Proteomes of mouse activated CD8 T cells, embryonic stem cells and NIH3T3 fibroblasts sorted by cell cycle phase [1-222 of 3998]

Activated CD8 T cells grown from the lymph nodes of OT-1 TCR-transgenic, Rag1-deficient mice, E14 mouse embryonic stem cells and NIH3T3 fibroblasts were grown asynchronously. They were fixed, immunostained for cell cycle markers and sorted by flow cytometry into G1, S and G2/M phase populations for label-free proteomics, which avoids the stress of chemical synchronization. The T cells were activated with their cognate ovalbumin peptide and anti-CD28 and then expanded in IL-2. Their G1 cells were split by phospho-Rb staining into G0/early G1 (low) and late G1 (high) fractions.

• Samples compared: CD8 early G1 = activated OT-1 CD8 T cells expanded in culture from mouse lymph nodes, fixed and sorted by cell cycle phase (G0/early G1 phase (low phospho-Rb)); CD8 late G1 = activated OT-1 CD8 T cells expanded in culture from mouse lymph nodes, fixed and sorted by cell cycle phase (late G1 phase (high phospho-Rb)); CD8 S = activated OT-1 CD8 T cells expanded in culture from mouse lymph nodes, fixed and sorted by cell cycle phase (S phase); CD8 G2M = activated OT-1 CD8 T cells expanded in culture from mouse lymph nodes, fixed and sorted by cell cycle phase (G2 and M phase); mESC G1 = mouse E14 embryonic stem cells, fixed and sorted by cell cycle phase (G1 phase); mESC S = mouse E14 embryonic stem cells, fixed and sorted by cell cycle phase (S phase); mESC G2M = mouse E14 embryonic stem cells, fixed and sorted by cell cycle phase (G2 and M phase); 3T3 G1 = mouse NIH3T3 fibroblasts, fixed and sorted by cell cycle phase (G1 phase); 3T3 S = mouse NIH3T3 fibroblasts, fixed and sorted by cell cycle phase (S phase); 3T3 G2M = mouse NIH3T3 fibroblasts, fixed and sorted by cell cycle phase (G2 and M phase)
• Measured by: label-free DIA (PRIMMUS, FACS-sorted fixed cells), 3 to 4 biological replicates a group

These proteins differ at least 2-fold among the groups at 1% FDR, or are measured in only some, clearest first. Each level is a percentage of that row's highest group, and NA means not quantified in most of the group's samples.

symbol	description	CD8 early G1	CD8 late G1	CD8 S	CD8 G2M	mESC G1	mESC S	mESC G2M	3T3 G1	3T3 S	3T3 G2M
Anxa1	Annexin A1	4	2	2	2	<1	<1	<1	92	100	98
Zyx	Zyxin	14	14	14	14	1	1	<1	86	100	93
Gsn	Gelsolin	4	3	2	2	<1	<1	<1	95	100	97
Lgals1	Galectin-1	39	33	31	28	1	1	1	94	100	90
Thy1	Thy-1 membrane glycoprotein	100	100	93	96	<1	<1	<1	5	5	5
Lcp1	Plastin-2	100	99	92	88	2	1	2	11	10	10
Anxa3	Annexin A3	2	2	2	2	1	<1	<1	86	100	91
Marcks	Myristoylated alanine-rich C-kinase substrate	2	<1	<1	<1	8	9	7	100	98	88
Cavin1	Caveolae-associated protein 1	NA	NA	NA	NA	<1	<1	<1	91	100	94
Coro1a	Coronin-1A	100	94	87	86	<1	<1	<1	NA	NA	2
Adgrg5	Adhesion G-protein coupled receptor G5	<1	<1	<1	<1	NA	100	99	NA	NA	NA
Gstm1	Glutathione S-transferase Mu 1	2	2	2	2	16	17	18	100	91	88
Stat1	Signal transducer and activator of transcription 1	100	99	96	95	3	4	3	9	9	9
Flnc	Filamin-C	14	30	19	18	1	1	2	98	100	97
Esrrb	Steroid hormone receptor ERR2	2	2	3	2	91	96	100	1	1	1
Vcl	Vinculin	3	3	3	3	19	17	17	95	98	100
Ddah2	Putative hydrolase DDAH2	4	5	3	4	40	44	46	100	95	96
H2-D1	H-2 class I histocompatibility antigen, D-B alpha chain	100	97	92	96	NA	<1	<1	14	16	13
Evl	Ena/VASP-like protein	100	87	89	89	NA	2	2	5	5	5
P4ha2	Prolyl 4-hydroxylase subunit alpha-2	4	2	2	3	2	4	2	86	100	87
Anxa2	Annexin A2	52	41	39	40	2	2	2	96	98	100
Jade1	Protein Jade-1	2	4	4	3	100	91	84	3	4	5
Dpysl2	Dihydropyrimidinase-related protein 2	91	91	91	89	5	5	5	94	100	97
Capn2	Calpain-2 catalytic subunit	63	58	53	51	4	3	4	100	89	100
Ugdh	UDP-glucose 6-dehydrogenase	6	6	6	5	11	12	13	97	100	98
Ptpn6	Tyrosine-protein phosphatase non-receptor type 6	100	89	83	85	5	5	5	2	3	2
Ckap4	Cytoskeleton-associated protein 4	3	4	4	3	20	21	18	96	100	98
Plekhh1	Pleckstrin homology domain-containing family H member 1	<1	1	1	<1	100	NA	58	58	55	41
Wdfy1	WD repeat and FYVE domain-containing protein 1	NA	NA	3	<1	40	43	42	96	99	100
Sp100	Nuclear autoantigen Sp-100	100	82	74	74	NA	NA	NA	3	3	3
Anxa5	Annexin A5	24	19	18	17	2	2	2	98	100	83
Atp1b1	Sodium/potassium-transporting ATPase subunit beta-1	5	6	4	7	100	96	98	72	67	72
Esyt1	Extended synaptotagmin-1	100	95	91	93	9	10	10	9	8	8
Acadl	Long-chain specific acyl-CoA dehydrogenase, mitochondrial	100	83	84	82	5	5	6	69	69	67
Cnn3	Calponin-3	5	6	5	5	62	58	57	99	100	100
Ckb	Creatine kinase B-type	2	1	1	1	100	93	85	NA	NA	NA
Blvrb	Flavin reductase (NADPH)	2	3	4	4	31	33	36	100	93	93
Rrm2	Ribonucleoside-diphosphate reductase subunit M2	8	47	100	92	10	46	55	4	39	31
Basp1	Brain acid soluble protein 1	1	1	1	1	33	29	28	89	100	80
Lxn	Latexin	16	12	11	9	3	4	4	100	67	67
Actn1	Alpha-actinin-1	8	8	8	7	35	33	33	100	93	96
S100a10	Protein S100-A10	14	10	10	11	2	2	1	77	100	81
Enah	Protein enabled homolog	8	6	7	6	98	93	100	49	46	44
S100a6	Protein S100-A6	10	8	7	6	1	1	<1	89	100	91
Capg	Macrophage-capping protein	87	72	69	69	7	8	6	90	98	100
Gsto1	Glutathione S-transferase omega-1	13	12	11	11	5	5	5	97	84	100
Src	Proto-oncogene tyrosine-protein kinase Src	7	7	6	5	84	84	82	95	95	100
Ephx1	Epoxide hydrolase 1	8	5	4	4	5	5	5	100	81	99
Gng12	Guanine nucleotide-binding protein G(I)/G(S)/G(O) subunit gamma-12	22	20	20	20	5	NA	5	84	100	98
Nedd4	E3 ubiquitin-protein ligase NEDD4	9	11	11	10	50	51	53	96	100	96
Tes	Testin	100	98	100	98	4	4	3	81	76	86
Anxa6	Annexin A6	100	87	82	84	9	10	10	35	32	32
Tjp2	Tight junction protein 2	8	9	10	10	99	98	97	82	100	94
Plxnb2	Plexin-B2	7	6	6	6	18	18	19	99	100	99
Igf2bp3	Insulin-like growth factor 2 mRNA-binding protein 3	9	7	7	7	48	46	51	84	100	96
Plk1	Serine/threonine-protein kinase PLK1	9	20	58	100	31	42	82	5	14	42
Atp5mc1	ATP synthase F(0) complex subunit C1, mitochondrial	100	87	73	72	5	6	6	NA	3	2
Lsp1	Lymphocyte-specific protein 1	100	82	78	74	NA	NA	NA	3	2	1
Lmna	Prelamin-A/C	7	5	5	5	5	5	5	100	95	93
Sfxn3	Sideroflexin-3	39	28	27	27	6	5	4	100	81	95
Tpm4	Tropomyosin alpha-4 chain	30	29	28	29	3	3	2	91	100	86
Esd	S-formylglutathione hydrolase	25	22	21	21	5	4	4	100	97	99
Oxct1	Succinyl-CoA:3-ketoacid coenzyme A transferase 1, mitochondrial	43	37	36	36	7	5	7	99	100	99
Stk17b	Serine/threonine-protein kinase 17B	84	87	100	100	5	NA	5	8	8	9
Aurkb	Aurora kinase B	23	39	76	100	28	26	49	6	16	33
Trim16	Tripartite motif-containing protein 16	26	25	19	23	5	NA	4	89	97	100
Ppfibp1	Liprin-beta-1	9	7	9	9	21	24	24	96	100	99
Rhog	Rho-related GTP-binding protein RhoG	100	95	96	98	NA	5	3	24	19	20
Gtse1	G2 and S phase-expressed protein 1	5	12	43	55	30	50	100	3	17	38
Spn	Leukosialin	100	95	95	94	2	2	3	NA	NA	NA
Pfkp	ATP-dependent 6-phosphofructokinase, platelet type	100	90	87	85	20	20	21	6	6	7
Septin6	Septin-6	100	95	90	88	6	5	5	10	10	9
P4ha1	Prolyl 4-hydroxylase subunit alpha-1	10	9	9	10	6	7	6	95	100	89
Tapbp	Tapasin	100	90	86	87	NA	NA	NA	6	6	6
Akr1b8	Aldose reductase-related protein 2	8	7	6	7	21	21	23	99	89	100
Lrrc8c	Volume-regulated anion channel subunit LRRC8C	100	74	73	75	NA	NA	2	28	24	27
Satb1	DNA-binding protein SATB1	92	99	100	99	3	4	3	NA	NA	3
Impact	Protein IMPACT	12	11	11	11	100	93	93	82	73	75
Tubb2b	Tubulin beta-2B chain	4	4	4	4	59	83	100	12	14	15
Snx9	Sorting nexin-9	85	72	70	71	6	7	6	100	87	94
Vat1	Synaptic vesicle membrane protein VAT-1 homolog	12	11	11	12	36	36	40	93	98	100
H1-1	Histone H1.1	84	92	100	98	45	53	47	4	4	3
Cyb5r3	NADH-cytochrome b5 reductase 3	9	8	9	9	26	22	24	98	97	100
Spart	Spartin	11	11	12	11	13	13	12	100	98	99
Osbpl3	Oxysterol-binding protein-related protein 3	100	81	81	83	NA	NA	6	67	65	67
Ldhb	L-lactate dehydrogenase B chain	9	6	6	6	78	77	100	83	59	67
Samhd1	Deoxynucleoside triphosphate triphosphohydrolase SAMHD1	100	76	73	69	8	9	9	20	21	20
Ctnnb1	Catenin beta-1	10	6	6	6	87	95	100	41	39	43
Pdlim7	PDZ and LIM domain protein 7	11	10	11	11	22	25	25	97	97	100
Clic1	Chloride intracellular channel protein 1	100	98	92	88	6	7	7	75	76	80
Ube2e2	Ubiquitin-conjugating enzyme E2 E2	79	89	100	95	NA	NA	3	25	31	31
Rab27a	Ras-related protein Rab-27A	100	88	88	88	12	12	12	4	3	3
Sh3bp1	SH3 domain-binding protein 1	100	91	92	94	12	13	11	17	18	18
Tpx2	Targeting protein for Xklp2	10	23	66	100	48	47	79	8	23	54
Rbms2	RNA-binding motif, single-stranded-interacting protein 2	8	8	7	7	23	25	21	94	100	78
Tpm1	Tropomyosin alpha-1 chain	4	4	4	3	3	3	2	75	100	81
Tor1aip1	Torsin-1A-interacting protein 1	100	93	91	88	10	12	12	55	56	52
H1-0	Histone H1.0	24	18	18	20	6	5	4	100	96	99
Csrp2	Cysteine and glycine-rich protein 2	8	10	10	9	100	98	92	76	65	53
Prkar2b	cAMP-dependent protein kinase type II-beta regulatory subunit	10	10	11	11	NA	NA	NA	97	99	100
Man2a1	Alpha-mannosidase 2	54	48	47	48	9	6	10	100	82	80
Hp1bp3	Heterochromatin protein 1-binding protein 3	100	92	86	91	8	8	9	32	29	29
Aldh2	Aldehyde dehydrogenase, mitochondrial	13	9	9	9	92	98	100	72	64	66
Lrrk1	Leucine-rich repeat serine/threonine-protein kinase 1	100	99	91	76	NA	NA	NA	5	5	5
Frs2	Fibroblast growth factor receptor substrate 2	5	4	5	6	25	18	22	99	100	89
Cdc20	Cell division cycle protein 20 homolog	10	13	45	88	17	76	100	5	22	71
Cpd	Carboxypeptidase D	3	5	6	5	10	10	9	92	100	97
Papss1	Bifunctional 3'-phosphoadenosine 5'-phosphosulfate synthase 1	17	17	17	18	10	10	9	97	90	100
Arid5b	AT-rich interactive domain-containing protein 5B	6	NA	NA	5	78	92	100	46	40	40
Pstpip1	Proline-serine-threonine phosphatase-interacting protein 1	100	97	94	92	NA	NA	3	10	9	9
Aldh1l2	Mitochondrial 10-formyltetrahydrofolate dehydrogenase	6	4	4	3	NA	16	12	100	89	91
Ublcp1	Ubiquitin-like domain-containing CTD phosphatase 1	13	12	13	12	60	54	55	99	100	100
Pak4	Serine/threonine-protein kinase PAK 4	10	10	11	14	99	100	93	33	36	37
Ak1	Adenylate kinase isoenzyme 1	4	NA	NA	NA	27	27	27	100	90	99
Ripk3	Receptor-interacting serine/threonine-protein kinase 3	100	100	91	94	6	10	8	66	66	71
Vim	Vimentin	100	84	78	75	5	5	5	84	87	89
Iqgap2	Ras GTPase-activating-like protein IQGAP2	100	93	90	93	13	12	13	5	NA	NA
Gmds	GDP-mannose 4,6 dehydratase	69	66	67	64	11	11	11	100	98	94
Msn	Moesin	100	92	87	87	14	16	13	52	55	52
Arrb2	Beta-arrestin-2	96	100	96	96	24	25	23	9	12	8
Gmfg	Glia maturation factor gamma	100	90	97	94	6	5	4	NA	NA	NA
Plcb3	1-phosphatidylinositol 4,5-bisphosphate phosphodiesterase beta-3	8	5	7	5	97	94	100	85	83	82
Cdk6	Cyclin-dependent kinase 6	71	100	93	88	11	12	10	20	21	21
Crtap	Cartilage-associated protein	NA	NA	4	5	37	42	39	94	100	85
Itgb7	Integrin beta-7	100	94	93	98	7	6	7	6	8	8
Maoa	Amine oxidase [flavin-containing] A	8	3	3	3	54	52	57	100	89	96
Hmmr	Hyaluronan mediated motility receptor	5	20	62	100	20	38	72	8	30	75
Cdkn2b	Cyclin-dependent kinase 4 inhibitor B	100	39	47	49	NA	NA	2	NA	NA	NA
Riox2	Ribosomal oxygenase 2	100	92	86	91	44	51	53	7	9	8
Wdtc1	WD and tetratricopeptide repeats protein 1	10	7	8	8	84	87	100	7	7	6
Mki67	Proliferation marker protein Ki-67	68	85	93	100	25	24	24	14	16	21
Lgals3	Galectin-3	100	77	76	75	3	4	4	47	73	67
Itgb2	Integrin beta-2	100	94	89	92	NA	NA	3	NA	2	3
Capns1	Calpain small subunit 1	44	39	40	40	12	15	15	100	97	95
Myo1c	Unconventional myosin-Ic	10	9	10	10	21	19	19	91	100	100
Inppl1	Phosphatidylinositol 3,4,5-trisphosphate 5-phosphatase 2	3	NA	NA	NA	52	60	54	100	97	100
Myo1g	Unconventional myosin-Ig	100	88	87	90	NA	3	2	12	12	9
Pdia5	Protein disulfide-isomerase A5	15	11	14	11	22	27	28	95	100	95
Rbbp9	Serine hydrolase RBBP9	11	10	9	11	72	86	100	82	69	76
Cth	Cystathionine gamma-lyase	14	9	9	8	90	98	100	42	45	47
Asph	Aspartyl/asparaginyl beta-hydroxylase	6	NA	5	6	28	24	27	100	88	92
Sri	Sorcin	86	76	70	71	7	9	10	98	98	100
S100a4	Protein S100-A4	4	3	2	3	NA	NA	NA	100	97	90
Spag9	C-Jun-amino-terminal kinase-interacting protein 4	47	41	42	42	13	12	14	99	100	99
Acp6	Lysophosphatidic acid phosphatase type 6	12	11	10	10	94	91	100	12	10	11
Rap1gds1	Rap1 GTPase-GDP dissociation stimulator 1	66	63	60	61	14	13	16	100	90	97
Plod3	Multifunctional procollagen lysine hydroxylase and glycosyltransferase LH3	10	10	9	9	21	19	16	94	100	90
Dtx3l	E3 ubiquitin-protein ligase DTX3L	100	95	87	87	NA	6	8	15	15	17
Nnt	NAD(P) transhydrogenase, mitochondrial	18	16	15	16	12	11	12	100	92	96
Lpp	Lipoma-preferred partner homolog	12	10	10	11	7	7	8	93	94	100
Top2b	DNA topoisomerase 2-beta	100	88	86	86	11	12	15	56	53	56
Eps8	Epidermal growth factor receptor kinase substrate 8	13	12	13	13	40	38	34	100	96	97
Prune1	Exopolyphosphatase PRUNE1	15	15	13	15	80	88	100	28	27	26
Dnmt3a	DNA (cytosine-5)-methyltransferase 3A	22	25	25	26	91	83	100	11	12	12
Elmo1	Engulfment and cell motility protein 1	100	89	90	89	8	9	8	21	21	22
Ass1	Argininosuccinate synthase	100	87	84	80	54	56	56	7	7	8
B4galnt1	Beta-1,4 N-acetylgalactosaminyltransferase 1	100	92	89	92	NA	NA	NA	6	7	NA
Hspbap1	HSPB1-associated protein 1	8	9	8	8	100	94	86	17	20	19
Col4a2	Collagen alpha-2(IV) chain	5	5	4	4	30	19	12	75	100	86
Dock11	Dedicator of cytokinesis protein 11	100	93	95	92	11	10	16	42	42	41
Prc1	Protein regulator of cytokinesis 1	5	13	56	100	48	50	76	9	34	97
Idh1	Isocitrate dehydrogenase [NADP] cytoplasmic	13	11	10	10	85	98	100	74	64	65
Kif22	Kinesin-like protein KIF22	13	29	70	100	51	70	94	10	15	38
Vamp8	Vesicle-associated membrane protein 8	100	98	89	87	11	12	12	83	94	95
Wasl	Actin nucleation-promoting factor WASL	9	8	11	18	69	57	50	98	100	92
Mical1	[F-actin]-monooxygenase MICAL1	100	90	84	85	33	29	35	21	12	6
Anxa4	Annexin A4	21	16	15	15	13	15	14	97	100	95
Grk2	Beta-adrenergic receptor kinase 1	100	97	97	100	17	17	19	19	19	18
Gls	Glutaminase kidney isoform, mitochondrial	58	54	55	56	14	15	14	100	97	93
Macroh2a1	Core histone macro-H2A.1	100	76	78	73	12	12	10	16	16	16
Soat1	Sterol O-acyltransferase 1	36	32	33	33	9	12	10	96	100	97
Rpp25	Ribonuclease P protein subunit p25	3	4	4	3	98	100	100	NA	NA	NA
Ccnb1	G2/mitotic-specific cyclin-B1	NA	7	28	54	NA	43	100	NA	13	46
Idh2	Isocitrate dehydrogenase [NADP], mitochondrial	12	10	10	11	25	27	29	100	94	92
Lrp1	Prolow-density lipoprotein receptor-related protein 1	NA	21	NA	59	4	3	4	100	96	95
Ezr	Ezrin	100	98	96	95	42	44	43	13	16	15
Rasa3	Ras GTPase-activating protein 3	84	75	72	73	8	8	9	99	93	100
Fnbp1	Formin-binding protein 1	100	95	94	94	14	14	13	19	20	19
Bag3	BAG family molecular chaperone regulator 3	NA	4	NA	7	15	17	14	100	93	86
Nfic	Nuclear factor 1 C-type	10	10	10	11	6	NA	5	100	74	70
Myh9	Myosin-9	100	87	81	82	7	7	7	83	80	86
Akap12	A-kinase anchor protein 12	8	6	5	<1	100	98	88	33	40	33
Clip1	CAP-Gly domain-containing linker protein 1	79	85	84	85	27	NA	5	92	100	98
Myof	Myoferlin	NA	4	NA	14	5	5	5	96	89	100
Nusap1	Nucleolar and spindle-associated protein 1	7	16	65	100	36	24	51	11	17	37
Rbp1	Retinol-binding protein 1	NA	NA	NA	NA	4	6	4	97	100	90
Rtn4	Reticulon-4	19	18	16	17	59	58	56	98	100	97
Tmlhe	Trimethyllysine dioxygenase, mitochondrial	14	7	7	9	NA	NA	10	100	88	86
Psme2	Proteasome activator complex subunit 2	100	88	98	94	14	8	6	83	79	78
Lnpep	Leucyl-cystinyl aminopeptidase	100	79	76	76	10	9	10	59	56	56
Kif20a	Kinesin-like protein KIF20A	7	20	66	100	42	57	92	15	22	61
Mtnap1	Mitochondrial nucleoid-associated protein 1	7	6	6	6	100	95	92	50	39	45
Septin10	Septin-10	15	12	16	13	41	50	54	92	99	100
Gca	Grancalcin	7	6	6	6	93	85	100	19	15	13
Afdn	Afadin	15	13	14	16	59	59	58	88	100	98
Plec	Plectin	48	39	38	39	7	7	7	99	93	100
Tnks1bp1	182 kDa tankyrase-1-binding protein	16	14	14	14	22	19	18	100	100	94
Stk3	Serine/threonine-protein kinase 3	16	16	15	14	21	24	18	100	97	97
Stk39	STE20/SPS1-related proline-alanine-rich protein kinase	100	99	91	85	NA	NA	NA	8	NA	5
Pygb	Glycogen phosphorylase, brain form	100	95	91	88	15	15	17	66	64	64
Tmed5	Transmembrane emp24 domain-containing protein 5	100	88	83	83	13	13	12	61	60	61
Ctbp2	C-terminal-binding protein 2	7	NA	NA	9	84	94	100	23	23	24
Ckap2l	Cytoskeleton-associated protein 2-like	8	16	68	100	25	28	55	NA	32	64
Sord	Sorbitol dehydrogenase	17	15	15	12	39	39	42	94	88	100
Nqo1	NAD(P)H dehydrogenase [quinone] 1	14	14	13	14	12	12	12	100	81	87
Glul	Glutamine synthetase	10	9	9	10	95	97	100	NA	NA	5
Cdca5	Sororin	14	37	94	91	77	87	100	7	55	65
Reep5	Receptor expression-enhancing protein 5	100	91	86	88	6	6	NA	36	39	42
Psmb5	Proteasome subunit beta type-5	16	15	14	16	97	82	99	100	85	87
Smarcc2	SWI/SNF complex subunit SMARCC2	95	95	97	100	18	17	15	79	81	76
Fads3	Fatty acid desaturase 3	6	5	6	5	NA	NA	NA	78	100	84
Odc1	Ornithine decarboxylase	NA	NA	6	11	71	94	100	7	14	9
Camk2g	Calcium/calmodulin-dependent protein kinase type II subunit gamma	66	61	60	60	18	18	21	95	96	100
Pak1	Serine/threonine-protein kinase PAK 1	11	7	7	12	25	27	27	100	98	95
Bmp2k	BMP-2-inducible protein kinase	73	86	96	100	NA	NA	10	69	78	81
Cyrib	CYFIP-related Rac1 interactor B	100	97	87	83	20	21	20	27	26	25
Rap2a	Ras-related protein Rap-2a	33	28	27	30	11	10	14	100	92	85
Bin1	Myc box-dependent-interacting protein 1	49	47	45	47	10	12	5	92	100	90
Sh3pxd2b	SH3 and PX domain-containing protein 2B	NA	NA	NA	NA	6	9	12	93	100	96
Psme1	Proteasome activator complex subunit 1	100	93	90	88	8	8	7	57	60	52
Rgs10	Regulator of G-protein signaling 10	90	100	100	98	NA	NA	NA	14	12	9
Incenp	Inner centromere protein	23	42	81	100	38	40	54	6	18	32

Each cell type carries its own identity across all of its phases. Thy-1, coronin-1A, plastin-2, the phosphatase SHP-1 (Ptpn6), MHC class I H-2D and Stat1 are high in the CD8 T cells; the pluripotency factor Esrrb is largely confined to the stem cells; adhesion and cytoskeletal proteins such as annexins, zyxin, gelsolin, vinculin and the caveolar protein cavin-1 mark the fibroblasts. The T cells were a primary culture grown in a different medium from the two cell lines, so differences between cell types also include this factor, while comparisons between phases within one cell type are not affected. The T-cell replicates come from three mice, whereas the stem-cell and fibroblast replicates are independent culture passages of a single cell line each.